Proteome of primary human intrahepatic cholangiocytes across a dose range of the heterobifunctional degrader Compound X

Primary human intrahepatic bile duct epithelial cells from a commercial source were grown in culture and exposed for 18 hours to DMSO vehicle or to 0.3, 1 or 3 µM Compound X. Compound X is a preclinical heterobifunctional degrader that recruits the E3 ligase cereblon to a kinase target. It caused bile duct hyperplasia in dogs. Because it is large, lipophilic and strongly basic, it accumulates in acidic lysosomes, and the study ties its toxicity to disrupted autophagy rather than to degradation of its intended target.

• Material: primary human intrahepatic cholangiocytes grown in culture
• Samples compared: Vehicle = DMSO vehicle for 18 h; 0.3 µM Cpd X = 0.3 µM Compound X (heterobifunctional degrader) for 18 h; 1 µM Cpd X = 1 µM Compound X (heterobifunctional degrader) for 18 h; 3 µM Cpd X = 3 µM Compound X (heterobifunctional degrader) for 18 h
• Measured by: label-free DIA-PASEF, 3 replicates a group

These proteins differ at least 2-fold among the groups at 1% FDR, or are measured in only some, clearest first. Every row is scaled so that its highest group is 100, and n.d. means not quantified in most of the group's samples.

• HMGCS1, Hydroxymethylglutaryl-CoA synthase, cytoplasmic; Vehicle = 21, 0.3 µM Cpd X = 49, 1 µM Cpd X = 88, 3 µM Cpd X = 100
• FABP3, Fatty acid-binding protein, heart; Vehicle = 13, 0.3 µM Cpd X = 32, 1 µM Cpd X = 69, 3 µM Cpd X = 100
• IDI1, Isopentenyl-diphosphate Delta-isomerase 1; Vehicle = 32, 0.3 µM Cpd X = 55, 1 µM Cpd X = 90, 3 µM Cpd X = 100
• FDFT1, Squalene synthase; Vehicle = 26, 0.3 µM Cpd X = 61, 1 µM Cpd X = 93, 3 µM Cpd X = 100
• HMGCR, 3-hydroxy-3-methylglutaryl-coenzyme A reductase; Vehicle = 24, 0.3 µM Cpd X = 35, 1 µM Cpd X = 77, 3 µM Cpd X = 100
• LDLR, Low-density lipoprotein receptor; Vehicle = 35, 0.3 µM Cpd X = 56, 1 µM Cpd X = 98, 3 µM Cpd X = 100
• CCN2, CCN family member 2; Vehicle = 31, 0.3 µM Cpd X = 28, 1 µM Cpd X = 49, 3 µM Cpd X = 100
• SQLE, Squalene monooxygenase; Vehicle = 23, 0.3 µM Cpd X = 60, 1 µM Cpd X = 86, 3 µM Cpd X = 100
• FADS1, Acyl-CoA (8-3)-desaturase; Vehicle = 39, 0.3 µM Cpd X = 72, 1 µM Cpd X = 88, 3 µM Cpd X = 100
• ACSS2, Acetyl-coenzyme A synthetase, cytoplasmic; Vehicle = 40, 0.3 µM Cpd X = 59, 1 µM Cpd X = 93, 3 µM Cpd X = 100
• CCN1, CCN family member 1; Vehicle = 34, 0.3 µM Cpd X = 38, 1 µM Cpd X = 61, 3 µM Cpd X = 100
• CYP1B1, Cytochrome P450 1B1; Vehicle = 33, 0.3 µM Cpd X = 68, 1 µM Cpd X = 73, 3 µM Cpd X = 100
• SV2A, Synaptic vesicle glycoprotein 2A; Vehicle = 37, 0.3 µM Cpd X = 57, 1 µM Cpd X = 81, 3 µM Cpd X = 100
• TMEM59, Transmembrane protein 59; Vehicle = 41, 0.3 µM Cpd X = 50, 1 µM Cpd X = 51, 3 µM Cpd X = 100
• APLP2, Amyloid beta precursor like protein 2; Vehicle = 40, 0.3 µM Cpd X = 41, 1 µM Cpd X = 52, 3 µM Cpd X = 100
• ITM2B, Integral membrane protein 2B; Vehicle = 36, 0.3 µM Cpd X = 50, 1 µM Cpd X = 52, 3 µM Cpd X = 100
• CDC20, Cell division cycle protein 20 homolog; Vehicle = 100, 0.3 µM Cpd X = 85, 1 µM Cpd X = 61, 3 µM Cpd X = 34
• SCD, Stearoyl-CoA desaturase; Vehicle = 38, 0.3 µM Cpd X = 60, 1 µM Cpd X = 87, 3 µM Cpd X = 100
• TOP2A, DNA topoisomerase 2-alpha; Vehicle = 100, 0.3 µM Cpd X = 77, 1 µM Cpd X = 55, 3 µM Cpd X = 44
• ITM2C, Integral membrane protein 2C; Vehicle = 44, 0.3 µM Cpd X = 38, 1 µM Cpd X = 53, 3 µM Cpd X = 100
• UBE2C, Ubiquitin-conjugating enzyme E2 C; Vehicle = 100, 0.3 µM Cpd X = 82, 1 µM Cpd X = 58, 3 µM Cpd X = 42
• SC5D, Lathosterol oxidase; Vehicle = 32, 0.3 µM Cpd X = 95, 1 µM Cpd X = 100, 3 µM Cpd X = 76
• FDPS, Farnesyl pyrophosphate synthase; Vehicle = 44, 0.3 µM Cpd X = 67, 1 µM Cpd X = 96, 3 µM Cpd X = 100
• TFPI2, Tissue factor pathway inhibitor 2; Vehicle = 43, 0.3 µM Cpd X = 51, 1 µM Cpd X = 76, 3 µM Cpd X = 100
• ANLN, Anillin; Vehicle = 100, 0.3 µM Cpd X = 71, 1 µM Cpd X = 61, 3 µM Cpd X = 42
• TSPAN14, Tetraspanin-14; Vehicle = 54, 0.3 µM Cpd X = 46, 1 µM Cpd X = 62, 3 µM Cpd X = 100
• NPC2, NPC intracellular cholesterol transporter 2; Vehicle = 47, 0.3 µM Cpd X = 54, 1 µM Cpd X = 100, 3 µM Cpd X = 99
• RRM2, Ribonucleoside-diphosphate reductase subunit M2; Vehicle = 100, 0.3 µM Cpd X = 82, 1 µM Cpd X = 59, 3 µM Cpd X = 49
• CCNB1, G2/mitotic-specific cyclin-B1; Vehicle = 100, 0.3 µM Cpd X = 87, 1 µM Cpd X = 61, 3 µM Cpd X = 39
• ZWINT, Outer kinetochore KNL1 complex subunit ZWINT; Vehicle = 100, 0.3 µM Cpd X = 86, 1 µM Cpd X = 49, 3 µM Cpd X = 34
• NDFIP2, NEDD4 family-interacting protein 2; Vehicle = 47, 0.3 µM Cpd X = 46, 1 µM Cpd X = 46, 3 µM Cpd X = 100
• CXCL12, Stromal cell-derived factor 1; Vehicle = 50, 0.3 µM Cpd X = 91, 1 µM Cpd X = 70, 3 µM Cpd X = 100
• FASN, Fatty acid synthase; Vehicle = 48, 0.3 µM Cpd X = 68, 1 µM Cpd X = 91, 3 µM Cpd X = 100
• NEU1, Sialidase-1; Vehicle = 38, 0.3 µM Cpd X = 59, 1 µM Cpd X = 73, 3 µM Cpd X = 100
• MICOS10, MICOS complex subunit MIC10; Vehicle = 40, 0.3 µM Cpd X = 48, 1 µM Cpd X = 79, 3 µM Cpd X = 100
• STAR, Steroidogenic acute regulatory protein, mitochondrial; Vehicle = 43, 0.3 µM Cpd X = 75, 1 µM Cpd X = 66, 3 µM Cpd X = 100
• GINS2, DNA replication complex GINS protein PSF2; Vehicle = 76, 0.3 µM Cpd X = 100, 1 µM Cpd X = 50, 3 µM Cpd X = 41
• SNCA, Alpha-synuclein; Vehicle = 43, 0.3 µM Cpd X = 50, 1 µM Cpd X = 92, 3 µM Cpd X = 100
• IFNGR1, Interferon gamma receptor 1; Vehicle = 57, 0.3 µM Cpd X = 47, 1 µM Cpd X = 51, 3 µM Cpd X = 100
• SLC2A3, Solute carrier family 2, facilitated glucose transporter member 3; Vehicle = 48, 0.3 µM Cpd X = 60, 1 µM Cpd X = 76, 3 µM Cpd X = 100
• RHBDD1, Rhomboid-related protein 4; Vehicle = 100, 0.3 µM Cpd X = 94, 1 µM Cpd X = 52, 3 µM Cpd X = 45
• LIMK1, LIM domain kinase 1; Vehicle = 100, 0.3 µM Cpd X = 66, 1 µM Cpd X = 48, 3 µM Cpd X = 49
• COL2A1, Collagen alpha-1(II) chain; Vehicle = 44, 0.3 µM Cpd X = 44, 1 µM Cpd X = 55, 3 µM Cpd X = 100
• INCENP, Inner centromere protein; Vehicle = 100, 0.3 µM Cpd X = 85, 1 µM Cpd X = 74, 3 µM Cpd X = 47
• IL4R, Interleukin-4 receptor subunit alpha; Vehicle = 61, 0.3 µM Cpd X = 64, 1 µM Cpd X = 50, 3 µM Cpd X = 100
• BACE1, Beta-secretase 1; Vehicle = 48, 0.3 µM Cpd X = 71, 1 µM Cpd X = 76, 3 µM Cpd X = 100
• TPX2, Targeting protein for Xklp2; Vehicle = 100, 0.3 µM Cpd X = 71, 1 µM Cpd X = 60, 3 µM Cpd X = 49
• VKORC1, Vitamin K epoxide reductase complex subunit 1; Vehicle = 48, 0.3 µM Cpd X = 100, 1 µM Cpd X = 56, 3 µM Cpd X = 47
• PLEKHB2, Pleckstrin homology domain-containing family B member 2; Vehicle = 46, 0.3 µM Cpd X = 56, 1 µM Cpd X = 58, 3 µM Cpd X = 100
• LPIN1, Phosphatidate phosphatase LPIN1; Vehicle = 49, 0.3 µM Cpd X = 69, 1 µM Cpd X = 90, 3 µM Cpd X = 100
• CD59, CD59 glycoprotein; Vehicle = 44, 0.3 µM Cpd X = 56, 1 µM Cpd X = 87, 3 µM Cpd X = 100
• SKA2, Spindle and kinetochore-associated protein 2; Vehicle = 86, 0.3 µM Cpd X = 100, 1 µM Cpd X = 53, 3 µM Cpd X = 50
• ORMDL2, ORM1-like protein 2; Vehicle = 43, 0.3 µM Cpd X = 70, 1 µM Cpd X = 84, 3 µM Cpd X = 100
• CKAP2L, Cytoskeleton-associated protein 2-like; Vehicle = 100, 0.3 µM Cpd X = 54, 1 µM Cpd X = 53, 3 µM Cpd X = 44
• TACC3, Transforming acidic coiled-coil-containing protein 3; Vehicle = 100, 0.3 µM Cpd X = 63, 1 µM Cpd X = 60, 3 µM Cpd X = 46
• ING5, Inhibitor of growth protein 5; Vehicle = 49, 0.3 µM Cpd X = 74, 1 µM Cpd X = 100, 3 µM Cpd X = 92

Enzymes of cholesterol synthesis (HMGCS1, HMGCR, IDI1, FDPS, FDFT1, SQLE) rise steadily with dose, along with LDLR, SCD and ACSS2. All are targets of the sterol-sensing transcription factor SREBP, and this pattern is typical of basic, lysosome-trapped drugs that hold cholesterol in lysosomes. Mitotic and S-phase proteins (CDC20, CCNB1, TOP2A, UBE2C, TPX2, ANLN, RRM2) fall with dose, consistent with slowed proliferation; the highest dose lies close to the concentration that becomes cytotoxic over longer exposure. The three replicates per dose are technical repeats of cells from a single commercial source, not independent donors.